**Human breast milk metabolites at 2 weeks, 2 months and 6 months postpartum in normal-weight and obese mothers**

Breast milk was collected from normal-weight and obese mothers at three stages of lactation: 2 weeks, 2 months and 6 months after birth. The samples were frozen, then profiled by untargeted gas chromatography–mass spectrometry after chemical derivatization. The study asked whether maternal adiposity shapes the small-molecule composition of milk, and whether milk metabolites relate to fat mass in the infant.

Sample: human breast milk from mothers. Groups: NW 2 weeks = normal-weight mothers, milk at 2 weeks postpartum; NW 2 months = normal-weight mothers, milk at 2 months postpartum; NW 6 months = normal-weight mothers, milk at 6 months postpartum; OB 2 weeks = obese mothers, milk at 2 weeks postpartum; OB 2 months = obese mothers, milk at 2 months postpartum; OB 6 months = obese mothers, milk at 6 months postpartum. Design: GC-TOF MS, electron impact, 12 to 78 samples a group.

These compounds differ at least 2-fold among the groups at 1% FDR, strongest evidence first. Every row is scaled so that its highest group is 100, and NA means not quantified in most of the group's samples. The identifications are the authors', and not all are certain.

compound	NW 2 weeks	NW 2 months	NW 6 months	OB 2 weeks	OB 2 months	OB 6 months
Citric acid	91	20	6	100	29	9
N-Acetylhexosamine	22	43	60	28	63	100
Ribose	29	48	58	35	43	100
Glutamine	31	53	100	30	55	48
Oleic acid	17	91	100	<1	100	95
Sorbitol	44	94	90	42	100	79
MG 18:0	9	10	100	17	20	96
Phosphate	84	67	45	100	53	49
MG 14:0	23	84	100	19	68	84
Galactinol	34	31	75	43	23	100
Raffinose	23	53	100	27	81	83
Ribitol	36	47	55	48	61	100
Inositol 4-phosphate	84	76	56	100	58	45
Shikimic acid	41	62	87	40	47	100
Orotic acid	79	88	62	100	60	48
Guanine	36	37	43	34	34	100
Uridine	84	73	60	100	55	42
Xylulose	45	55	70	50	66	100
Linoleic acid	57	100	92	43	96	89
Leucrose	54	64	100	53	48	92

Citric acid is highest at 2 weeks and falls steadily by 6 months in both groups of mothers, while glutamine rises from early to later lactation. Free fatty acids and monoacylglycerols such as oleic acid and MG 18:0 are lowest at 2 weeks and highest later on. Milk fat content varies widely with the time of day and the point in a feed when milk is expressed, so lipid-derived signals should be read with that in mind.